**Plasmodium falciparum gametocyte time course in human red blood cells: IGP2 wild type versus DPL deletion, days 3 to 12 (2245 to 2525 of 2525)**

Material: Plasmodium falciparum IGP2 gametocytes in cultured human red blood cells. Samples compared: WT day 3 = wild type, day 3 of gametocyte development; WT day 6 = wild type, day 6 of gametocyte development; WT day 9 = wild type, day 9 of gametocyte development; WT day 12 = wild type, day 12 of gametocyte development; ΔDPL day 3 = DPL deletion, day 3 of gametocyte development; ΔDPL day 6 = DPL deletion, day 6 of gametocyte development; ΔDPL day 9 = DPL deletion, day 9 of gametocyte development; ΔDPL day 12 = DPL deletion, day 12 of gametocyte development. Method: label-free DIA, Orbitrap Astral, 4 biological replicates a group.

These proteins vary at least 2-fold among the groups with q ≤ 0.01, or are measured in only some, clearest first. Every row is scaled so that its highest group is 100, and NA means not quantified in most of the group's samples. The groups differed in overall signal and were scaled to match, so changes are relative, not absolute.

Gene name,Description,WT day 3,WT day 6,WT day 9,WT day 12,ΔDPL day 3,ΔDPL day 6,ΔDPL day 9,ΔDPL day 12
PF3D7_0716700,Uncharacterized protein,97,87,100,53,92,60,57,46
PF3D7_1029500,Uncharacterized protein,NA,24,67,100,NA,NA,NA,60
PF3D7_0317900,BIR protein,80,71,100,62,77,61,64,49
PF3D7_1242900,Mitochondrial import inner membrane translocase subunit,81,39,65,84,76,37,77,100
PF3D7_1026900,Biotin--protein ligase 1,43,17,50,57,NA,29,88,100
PF3D7_1366000,Uncharacterized protein,47,43,38,86,44,48,56,100
PF3D7_0202600.2,"Nucleic acid binding protein, putative",100,63,53,43,91,60,48,49
PF3D7_0829400,"Prolyl 4-hydroxylase subunit alpha, putative",76,66,38,29,100,61,50,39
PF3D7_1432600,Rad4 beta-hairpin domain-containing protein,47,63,95,100,47,52,68,67
PF3D7_0500900,non-specific serine/threonine protein kinase,87,70,42,75,100,67,38,67
PF3D7_1134400,Uncharacterized protein,42,58,100,55,41,47,58,41
PF3D7_0728800,Uncharacterized protein,100,65,53,48,83,68,66,67
PF3D7_0917100,DNA-(apurinic or apyrimidinic site) lyase,70,47,87,71,70,53,100,86
PF3D7_1463800,"Mitochondrial ribosomal protein S6-2, putative",59,76,100,61,46,48,63,53
PF3D7_1128900,Uncharacterized protein,84,49,47,53,100,58,61,61
PF3D7_0521000,Uncharacterized protein,77,88,68,58,86,100,85,49
PF3D7_0517100,Uncharacterized protein,46,56,100,71,41,49,76,66
PF3D7_0418900,Uncharacterized protein,100,73,42,43,92,47,59,39
PF3D7_0416500,Repressor of RNA polymerase III transcription MAF1,59,100,79,77,49,80,65,67
PF3D7_1442000,"ADP-ribosylation factor, putative",45,73,69,71,27,62,47,100
PF3D7_0207700,Serine repeat antigen 4,100,60,44,52,95,60,39,49
PF3D7_1036700,"Phosducin-like protein 2, putative",30,68,70,73,35,100,83,69
PF3D7_0223100,Rifin,100,54,35,40,59,37,NA,NA
PF3D7_0613600,Uncharacterized protein,60,37,59,66,65,47,78,100
PF3D7_0622600,"Cytochrome b-c1 complex subunit 9, putative",50,56,85,100,49,61,75,90
PF3D7_0808300,"Ubiquitin regulatory protein, putative",49,76,62,100,46,73,82,90
PF3D7_1336100,Uncharacterized protein,46,74,100,60,37,60,68,50
PF3D7_1361500.1,"PH domain-containing protein, putative",71,58,67,38,100,85,83,79
PF3D7_0933400,Uncharacterized protein,74,37,64,50,100,57,79,58
PF3D7_1024600,"RAP protein, putative",49,57,100,65,33,42,78,54
PF3D7_1110000,Uncharacterized protein,95,72,53,46,100,97,57,38
PF3D7_1217100.1,DNA topoisomerase (ATP-hydrolyzing),18,15,35,42,22,28,51,100
PF3D7_0113700,"Heat shock protein 40, type II",100,92,73,48,96,98,83,78
PF3D7_1429000,Protein archease-like,28,56,74,65,33,88,100,73
PF3D7_1362100,14-3-3 protein,29,100,70,47,32,59,51,42
PF3D7_0106200,"EF hand domain-containing protein, putative",48,74,73,71,50,72,100,96
PF3D7_0720200,P53 and DNA damage-regulated protein 1,54,77,83,92,45,79,79,100
PF3D7_0512900,AKAP-like protein,51,81,87,96,49,86,87,100
PF3D7_0907300,"Prefoldin-like protein, putative",57,72,69,64,42,76,100,64
PF3D7_1351800.1,Glutaredoxin domain-containing protein,100,39,33,70,63,60,54,89
PF3D7_0727300,DNA (Cytosine-5)-methyltransferase,94,43,34,45,100,49,50,33
PF3D7_1245200,Uncharacterized protein,100,71,75,51,85,56,47,47
PF3D7_1471300,"RAP protein, putative",79,68,100,51,64,58,57,47
PF3D7_0220700,Exported protein (Hyp9),100,43,41,34,90,53,36,37
PF3D7_0203900,,100,51,39,63,83,69,51,77
PF3D7_0915100,SUMO-conjugating enzyme UBC9,54,78,68,95,46,85,74,100
PF3D7_0111700,Uncharacterized protein,43,65,98,70,52,64,88,100
PF3D7_0314200,Uncharacterized protein,100,42,46,28,92,33,29,NA
PF3D7_1423500,Uncharacterized protein,79,70,48,39,100,64,55,69
PF3D7_1363300,"50S ribosomal protein L9, mitochondrial, putative",85,83,100,72,75,75,68,47
PF3D7_0207400,Serine repeat antigen 7,89,77,44,51,100,77,56,57
PF3D7_1428400,"WD and tetratricopeptide repeats protein 1, putative",100,42,39,55,71,49,45,76
PF3D7_1146900,Protein YIPF,54,71,87,53,46,100,88,64
PF3D7_0722900,Uncharacterized protein,45,89,100,71,64,70,72,80
PF3D7_0425200,Uncharacterized protein,100,39,38,31,98,54,31,86
PF3D7_0706600,Uncharacterized protein,56,100,83,62,48,83,51,42
NTH1,Endonuclease III homolog,88,46,43,52,100,47,44,47
PF3D7_0806100,Uncharacterized protein,96,71,59,46,100,67,64,58
PF3D7_0518100,Protein AMR2,100,69,50,46,86,68,53,51
PF3D7_0517900,"Zinc finger protein, putative",59,45,63,62,71,62,100,86
PF3D7_0221200,Uncharacterized protein,100,25,12,NA,60,24,23,NA
PF3D7_1026200,Uncharacterized protein,70,63,100,71,62,48,73,62
PF3D7_1368500,"Heptatricopeptide repeat-containing protein, putative",99,65,72,52,100,46,64,53
PF3D7_1448100,Uncharacterized protein,82,43,47,61,100,43,41,45
RIPR,Rh5-interacting protein,85,67,45,60,100,73,55,80
PF3D7_1436200,Basal complex protein BCP1,82,50,39,41,100,56,39,54
PF3D7_0916600,Protein-lysine N-methyltransferase PF3D7_0916600,60,73,69,46,81,100,69,59
PF3D7_0800200,"Erythrocyte membrane protein 1, PfEMP1",41,26,21,66,40,31,27,100
PF3D7_0621400,"Inner membrane complex protein 1j, putative",50,76,37,36,100,69,61,50
PF3D7_1301900,Uncharacterized protein,43,60,83,100,100,22,34,51
PF3D7_0728500,EF-hand domain-containing protein,NA,36,57,100,NA,NA,NA,NA
PF3D7_1474100,"Mitochondrial ribosomal protein L20, putative",99,76,100,68,96,62,60,48
PF3D7_1449400,Crossover junction endonuclease MUS81,100,43,NA,69,88,36,22,97
PF3D7_1244000,"Glucose inhibited division protein a homologue, putative",100,49,40,35,85,65,36,43
PFA0635c,Uncharacterized protein PFA0635c,100,57,40,46,97,54,43,53
PF3D7_0816800,"Meiotic recombination protein DMC1, putative",17,53,94,23,NA,15,100,47
PF3D7_1203100,Uncharacterized protein,46,54,52,68,51,74,100,55
PF3D7_1433000,Nucleolar protein 10,100,75,73,84,78,45,69,95
PF3D7_0405500,Uncharacterized protein,100,71,48,80,93,67,75,87
PF3D7_1209800,"ATP synthase mitochondrial F1 complex assembly factor 1, putative",54,60,100,58,45,44,75,68
PF3D7_0620300,Uncharacterized protein,100,71,56,40,95,63,47,51
PF3D7_1245300,"NEDD8-conjugating enzyme UBC12, putative",47,82,100,92,53,93,75,94
PF3D7_1362500,"Exonuclease, putative",41,65,100,84,43,55,75,81
PF3D7_0816100,"Phosphopantothenoylcysteine decarboxylase, putative",37,39,51,69,39,43,65,100
PF3D7_0307800,PDZ domain-containing protein,100,65,53,44,80,54,50,68
PF3D7_1208600,Mitochondrial import inner membrane translocase subunit,71,56,83,80,54,41,94,100
PF3D7_0407000,Uncharacterized protein,100,64,38,46,86,42,54,60
PF3D7_0608000,methylated diphthine methylhydrolase,51,77,100,91,50,78,91,89
PF3D7_0516600,"Translation initiation factor IF-2, chloroplastic",87,62,55,49,100,64,68,66
PF3D7_0215300,Acyl-CoA synthetase,100,82,55,48,91,67,52,57
PF3D7_1002300,Uncharacterized protein,32,25,77,100,24,31,88,63
PF3D7_1301400,Uncharacterized protein,100,65,47,62,100,83,74,86
PF3D7_1149100.2,Uncharacterized protein,85,100,58,76,76,67,46,65
PF3D7_0216500,WD repeat-containing protein,45,89,96,62,73,100,74,60
PF3D7_1475300,,57,41,37,48,50,53,63,100
PF3D7_1408900,tRNA-dihydrouridine synthase,72,100,85,80,64,57,48,77
PF3D7_0519000,"Histone RNA hairpin-binding protein, putative",100,58,62,42,82,53,83,76
PF3D7_1115200,Histone-lysine N-methyltransferase SET7,89,61,55,48,100,71,48,55
PF3D7_1449300.1,B-related factor 1,100,65,47,56,93,80,57,69
PF3D7_1253100,Plasmodium RESA N-terminal domain-containing protein,100,62,45,37,74,49,30,43
PF3D7_0419100,Uncharacterized protein,52,51,100,77,35,63,100,91
PF3D7_0706400,Ribosomal protein L37,100,56,46,63,66,54,44,56
PF3D7_0823700,"Mitochondrial import receptor subunit TOM7, putative",100,58,54,46,70,41,37,41
PF3D7_0625800,Uncharacterized protein,100,69,57,49,92,73,65,63
PF3D7_0311900,"Heptatricopeptide repeat-containing protein, putative",82,80,100,49,58,41,39,50
PF3D7_0907100,Telomere length regulation protein conserved domain-containing protein,100,62,55,50,86,56,56,56
PF3D7_0321100,Uncharacterized protein,83,50,40,68,100,70,59,76
PF3D7_0901500,Rifin,95,26,48,26,100,46,42,31
PF3D7_1332500,"SAM-dependent RNA methyltransferase, putative",84,72,69,42,100,95,87,77
PF3D7_0918700,Uncharacterized protein,83,49,42,60,100,52,38,39
PF3D7_1106400,Uncharacterized protein,47,68,100,80,50,63,85,74
IspF,"2-C-methyl-D-erythritol 2,4-cyclodiphosphate synthase, apicoplast",100,56,43,56,78,64,36,37
PF3D7_0616500,TRAP-like protein,61,100,62,42,98,80,55,55
PF3D7_0701600,Pfmc-2TM Maurer's cleft two transmembrane protein,100,39,NA,NA,38,16,50,23
PF3D7_0604100,AP2 domain transcription factor,55,33,30,80,45,28,54,100
PF3D7_1225300,PIN domain-containing protein,100,66,46,88,98,63,73,84
PF3D7_1368000,Uncharacterized protein,100,47,44,16,93,43,47,57
PF3D7_0414600,"Acylated pleckstrin-homology domain-containing protein, putative",62,60,62,89,48,78,100,92
PF3D7_0411400,ATP-dependent RNA helicase,69,66,100,56,67,52,54,42
PF3D7_0810400,"Aquaporin, putative",90,50,31,58,100,51,55,42
PF3D7_0517200,Thioredoxin-like associated protein 2,45,100,65,57,43,49,40,57
PF3D7_1400600,Rifin,34,47,37,43,33,42,28,100
PF3D7_0209600,"Transporter, putative",99,42,NA,32,100,43,NA,39
PF3D7_0631900,Stevor,100,54,NA,NA,34,NA,NA,NA
PF3D7_0102700,Merozoite-associated tryptophan-rich antigen,36,86,100,87,46,71,54,71
PF3D7_MIT02100,Cytochrome c oxidase subunit 1,43,57,91,100,45,76,67,80
PF3D7_1415100,Uncharacterized protein,47,76,58,72,60,100,95,95
PF3D7_0416300,"DNA helicase MCM9, putative",80,47,45,46,100,48,54,71
PF3D7_0214700,Uncharacterized protein,100,47,NA,32,89,29,43,63
PF3D7_0627200,Calmodulin,75,37,43,65,57,66,100,88
PF3D7_1407600,Uncharacterized protein,44,28,54,93,31,66,67,100
PF3D7_1211000,"Kinesin-7, putative",45,53,78,66,42,77,100,90
PF3D7_0613000.3,Uncharacterized protein,32,43,94,58,29,43,56,100
PF3D7_0201700,"DnaJ protein, putative",67,60,45,58,91,89,76,100
PF3D7_1137500,"Apicoplast ribosomal protein S14p/S29e, putative",90,71,60,41,100,75,62,64
PF3D7_1204400,"Sexual stage-specific protein G37, putative",76,44,47,23,100,61,44,NA
PF3D7_1431200,"OST-HTH associated domain protein, putative",88,41,NA,100,50,39,46,NA
PF3D7_1030800,Calmodulin,67,46,61,58,59,52,100,80
PF3D7_0722800,Uncharacterized protein,92,53,45,45,100,62,55,49
PF3D7_1102900,Plasmodium RESA N-terminal domain-containing protein,98,98,32,41,89,46,41,100
PF3D7_0730300,"AP2 domain transcription factor AP2-L, putative",74,29,NA,58,100,57,48,38
PF3D7_0600400,"Erythrocyte membrane protein 1, PfEMP1",100,36,52,28,90,35,41,43
PF3D7_0612500,Uncharacterized protein,NA,NA,31,62,NA,NA,58,100
PF3D7_0503600,,90,61,68,53,100,60,47,53
PF3D7_1031900,GPI transamidase component GPI16,70,59,NA,100,85,42,NA,26
PF3D7_1469500,Uncharacterized protein,49,95,100,79,61,91,87,76
ORF105,,100,73,56,58,94,53,40,77
PF3D7_1232500,"CG2-related protein, putative",33,60,59,68,34,82,74,100
PF3D7_1032000,"Ribosome maturation factor RimM, putative",100,70,58,49,92,80,49,66
PF3D7_0207900,Serine repeat antigen 2,84,64,47,47,100,85,70,50
PF3D7_1343200,"tRNA guanosine-2'-O-methyltransferase, putative",75,78,64,44,79,100,67,59
PF3D7_1040300,Rifin,42,24,NA,75,29,100,NA,100
PF3D7_1446400,Pyruvate dehydrogenase E1 component subunit beta,100,52,49,48,93,62,55,64
PF3D7_1034600,"Translation initiation factor IF-3, putative",43,80,100,63,33,55,63,61
PF3D7_1369300,Uncharacterized protein,55,78,46,91,66,71,76,100
PF3D7_0931500,Uncharacterized protein,94,45,44,26,100,38,39,NA
PF3D7_1112800,DUF1704 domain-containing protein,29,60,100,56,26,41,48,34
PF3D7_1117200,Uncharacterized protein,37,51,100,95,36,58,43,58
PF3D7_1312000,Malonyl CoA-acyl carrier protein transacylase,43,48,68,72,38,63,81,100
PF3D7_1111400,Uncharacterized protein,40,71,96,100,73,60,81,73
PF3D7_1200300,Rifin,32,100,55,51,47,91,36,72
lipA,"Lipoyl synthase, apicoplast",100,62,40,36,98,68,59,70
PF3D7_0514500,Uncharacterized protein,38,75,25,NA,50,100,27,NA
PF3D7_1214200,"Histone-lysine N-methyltransferase, putative",100,69,65,67,96,55,43,52
PF3D7_0311700,Plasmepsin VI,70,37,33,28,100,40,34,60
PF3D7_1147200,"Tubulin--tyrosine ligase, putative",38,53,43,70,56,55,61,100
PF3D7_1001800,Plasmodium RESA N-terminal domain-containing protein,97,83,44,57,100,78,53,58
PF3D7_0813700,ABC transporter F family member 1,93,63,64,48,100,77,76,79
PF3D7_0718600,Uncharacterized protein,32,85,100,48,41,33,39,83
PF3D7_0408700,Perforin-like protein 1,73,72,100,95,63,50,60,55
PF3D7_0832500,Rifin,100,73,35,58,47,35,NA,NA
PF3D7_1316200,"ADP-ribosylation factor, putative",99,45,37,NA,100,NA,50,NA
PF3D7_0832300,Plasmodium RESA N-terminal domain-containing protein,100,36,NA,NA,49,32,NA,NA
PF3D7_1020200,Uncharacterized protein,26,53,81,58,NA,59,95,100
PF3D7_0214200,"Ribosomal protein L13, mitochondrial",95,92,100,63,88,69,69,48
PF3D7_0202100,Liver stage associated protein 2,74,77,49,59,100,89,74,91
PF3D7_0219500,"Pseudouridine synthase, putative",84,76,63,48,100,81,67,81
PF3D7_0601900,Uncharacterized protein,100,77,48,51,85,59,43,48
PF3D7_0828600,Folate transporter 1,40,42,38,36,53,100,73,60
PF3D7_0109850,dolichol kinase,62,64,37,42,100,69,60,75
PF3D7_0812220,"GTPase, putative",79,51,57,41,100,68,88,69
PF3D7_1009000,diphthine methyl ester synthase,48,57,84,73,51,77,74,100
PF3D7_1243200,Dolichyl-diphosphooligosaccharide-protein glycosyltransferase subunit OST5,26,44,68,79,48,47,80,100
PF3D7_0712800,"Erythrocyte membrane protein 1, PfEMP1",49,51,48,74,66,57,76,100
PF3D7_1219300,"Erythrocyte membrane protein 1, PfEMP1",38,70,50,70,36,89,53,100
PF3D7_1309900,Uncharacterized protein,72,67,100,57,52,53,47,61
PF3D7_0818500,"Zinc finger protein, putative",55,69,96,100,39,57,75,97
PF3D7_0924800,"Telomeric repeat binding factor 1, putative",NA,45,71,73,NA,38,78,100
PF3D7_1422900,"14-3-3 protein, putative",37,100,41,26,52,81,34,77
PF3D7_0412700,"Erythrocyte membrane protein 1, PfEMP1",83,85,61,65,100,56,58,40
PF3D7_1313700,"Maf-like protein, putative",48,85,85,100,52,86,77,94
PF3D7_0622700,Apicoplast integral membrane protein,100,80,67,54,81,90,61,43
PF3D7_1373400,Rifin,36,42,NA,NA,100,NA,NA,NA
PF3D7_0805400,"N-acetyltransferase, GNAT family, putative",100,26,48,24,77,54,49,70
PF3D7_1349700,"Peptidase, putative",43,57,46,67,80,75,67,100
PF3D7_1132100,"RNA-binding protein, putative",45,71,36,50,45,100,45,30
PF3D7_0100200,Rifin,73,47,54,74,47,37,88,100
PF3D7_0629300,"Phospholipase, putative",70,32,53,51,100,38,30,33
PF3D7_1030900,Ookinete surface protein P28,46,80,57,81,54,49,51,100
PF3D7_1415200,"DNA-directed RNA polymerases I and III subunit RPAC2, putative",95,68,64,92,78,50,77,100
PF3D7_0725000,Exonuclease 1,73,48,45,68,100,56,49,60
MCA1,Metacaspase-1,55,52,41,69,61,55,90,100
PF3D7_1106500,Uncharacterized protein,100,55,57,47,92,56,65,60
PF3D7_1120800,DUF4536 domain-containing protein,50,56,100,74,46,61,87,67
PF3D7_1224200,"BRO1 domain-containing protein, putative",78,73,47,49,98,89,69,100
PF3D7_0623800,"Tyrosine kinase-like protein, putative",97,47,44,49,100,68,54,86
PF3D7_0412300,"Phosphopantothenoylcysteine synthetase, putative",100,72,50,54,94,60,53,63
PF3D7_0608300,"Heptatricopeptide repeat-containing protein, putative",96,76,78,47,100,61,54,58
PF3D7_0702600,"Chitinase, truncated",NA,36,80,73,NA,65,82,100
PF3D7_0320500,nicotinamidase,60,90,31,74,57,100,81,97
PF3D7_0632500,"Erythrocyte membrane protein 1, PfEMP1",37,68,58,100,58,64,93,92
PF3D7_0622000,Transmembrane protein,61,90,100,100,49,73,52,63
PF3D7_1330100,Uncharacterized protein,92,49,54,94,63,43,79,100
PF3D7_0800700,Surface-associated interspersed protein 8.3 (SURFIN 8.3),91,100,65,52,91,69,61,50
PF3D7_0218100,Uncharacterized protein,84,53,40,53,100,68,50,47
PF3D7_1340000,"Secreted ookinete protein, putative",43,80,65,91,49,80,71,100
PF3D7_0901700,Uncharacterized protein,95,93,48,90,93,100,56,NA
PF3D7_1016700,Plasmodium RESA N-terminal domain-containing protein,100,78,44,73,91,65,61,72
PF3D7_0414100,Uncharacterized protein,100,52,48,55,93,64,55,58
PF3D7_1225100,"Isoleucine--tRNA ligase, putative",100,77,68,46,78,82,50,59
PF3D7_1252800,Plasmodium RESA N-terminal domain-containing protein,65,32,NA,NA,73,32,33,100
PF3D7_0424700,"Serine/threonine protein kinase, FIKK family",100,86,48,69,96,83,60,64
PF3D7_1470000,Ubiquitin-like protein ATG12,100,68,68,37,99,65,70,55
PF3D7_0300100,"Erythrocyte membrane protein 1, PfEMP1",90,77,37,100,72,40,40,32
PF3D7_0937100,Uncharacterized protein,100,65,41,53,60,57,46,42
PF3D7_0220500,Uncharacterized protein,95,81,48,56,100,59,64,72
PF3D7_0507900,Uncharacterized protein,100,56,45,51,73,72,60,55
PF3D7_0618400,"LMBR1 domain-containing protein, putative",100,53,63,58,49,NA,NA,33
PF3D7_0526600,Uncharacterized protein,48,92,89,100,46,69,74,85
PF3D7_1112300,Uncharacterized protein,88,71,80,52,100,47,56,60
PF3D7_1348500,"TBC domain protein, putative",47,86,100,82,55,99,77,84
PF3D7_0524200,MARVEL domain-containing protein,42,47,82,69,38,73,86,100
PF3D7_0804700,Uncharacterized protein,100,71,51,87,83,70,48,40
PF3D7_0507400,Subtilisin propeptide-like protein,81,56,37,35,100,37,56,43
PF3D7_0927000,HSP90 co-chaperone p23,59,83,80,100,48,98,63,58
PF3D7_0209700,"RING zinc finger protein, putative",100,62,45,55,91,60,60,49
PF3D7_1140900,Uncharacterized protein,100,82,62,44,100,70,56,84
PF3D7_0607300,Uroporphyrinogen decarboxylase,35,86,76,100,47,85,60,99
PF3D7_1422000,"Cytochrome c oxidase assembly protein COX14, putative",100,48,61,50,97,69,77,58
PF3D7_1347600,Uncharacterized protein,48,60,54,76,77,53,76,100
ORF51,ORF51 protein,97,63,100,47,90,85,84,77
PF3D7_0819700,Uncharacterized protein,73,57,51,100,95,46,86,75
PF3D7_1146100,PH domain-containing protein,46,67,96,61,39,49,91,100
PF3D7_0529100,"Thioredoxin-like protein, putative",96,68,70,37,100,79,73,67
CDPK5,Calcium-dependent protein kinase 5,91,41,47,51,100,35,NA,45
PF3D7_1318000,Uncharacterized protein,89,43,NA,NA,100,40,NA,45
PF3D7_1453600,"RAP protein, putative",60,55,68,100,56,48,64,87
PF3D7_1031800,Uncharacterized protein,83,44,57,100,62,47,70,99
PF3D7_1417300,"Cysteine protease ATG4, putative",66,50,65,100,55,59,65,81
PF3D7_1330200,Uncharacterized protein,79,68,61,46,81,100,57,71
PF3D7_0912000,Uncharacterized protein,100,49,88,53,82,51,60,66
PF3D7_1405300,DNA-directed primase/polymerase protein,100,98,79,90,77,81,49,55
PF3D7_0404000,Uncharacterized protein,44,43,61,62,69,95,100,74
PF3D7_0811800,Uncharacterized protein,86,48,100,52,85,49,57,NA
PF3D7_1129600,"Phosphatidylinositol-4-phosphate 5-kinase, putative",93,58,53,76,100,47,69,66
PF3D7_1366700,Uncharacterized protein,64,54,66,46,52,NA,45,100
PF3D7_1308800,Tyrosine recombinase,100,74,53,49,100,65,54,53
PF3D7_0608100,Uncharacterized protein,80,69,50,73,100,78,37,58
PF3D7_1141100,Uncharacterized protein,49,86,72,80,50,100,83,97
FNR,"Ferredoxin--NADP reductase, apicoplast",98,73,62,56,100,58,44,91
PF3D7_API00100,Apicoplast ribosomal protein S4,87,78,58,44,85,100,71,72
PF3D7_0808700,"Erythrocyte membrane protein 1, PfEMP1",100,70,53,55,85,42,51,66
PF3D7_0831500,Plasmodium RESA N-terminal domain-containing protein,79,81,46,65,100,79,63,89
PF3D7_1242100,Uncharacterized protein,62,87,88,85,48,50,73,100
DXR,"1-deoxy-D-xylulose 5-phosphate reductoisomerase, apicoplastic",54,44,52,77,47,53,66,100
PF3D7_0920200,NudC domain-containing protein 1,100,84,NA,39,88,53,40,NA
PF3D7_0324900,"Erythrocyte membrane protein 1, PfEMP1",46,52,100,86,73,46,54,66
PF3D7_0800100,"Erythrocyte membrane protein 1, PfEMP1",50,61,65,63,51,62,74,100
PF3D7_1458200,Uncharacterized protein,71,53,100,62,52,49,72,61
PF3D7_1230100,"Thioredoxin-like associated protein 1, putative",100,71,55,49,92,55,58,74
PF3D7_0703400,Uncharacterized protein,100,69,56,84,85,55,47,95
PF3D7_0525700,Uncharacterized protein,100,56,64,50,94,63,50,52
rpl6,Apicoplast ribosomal protein L6,74,70,64,48,90,100,61,55
PF3D7_0829500,Uncharacterized protein,86,59,75,59,67,100,72,43
PF3D7_1459500,Uncharacterized protein,100,64,71,50,97,45,58,65
PF3D7_0820100,"RNA-binding protein, putative",100,49,55,48,82,56,60,52
PF3D7_1240400,"Erythrocyte membrane protein 1, PfEMP1",83,63,48,57,81,62,66,100
PF3D7_1036000,Merozoite surface protein 11,100,60,49,88,84,64,53,99
PF3D7_1347400,Uncharacterized protein,65,86,100,71,57,91,81,48
PF3D7_0525500,"WD repeat-containing protein, putative",86,100,89,52,68,89,62,49
PF3D7_1329800,Uncharacterized protein,100,54,60,79,88,50,74,62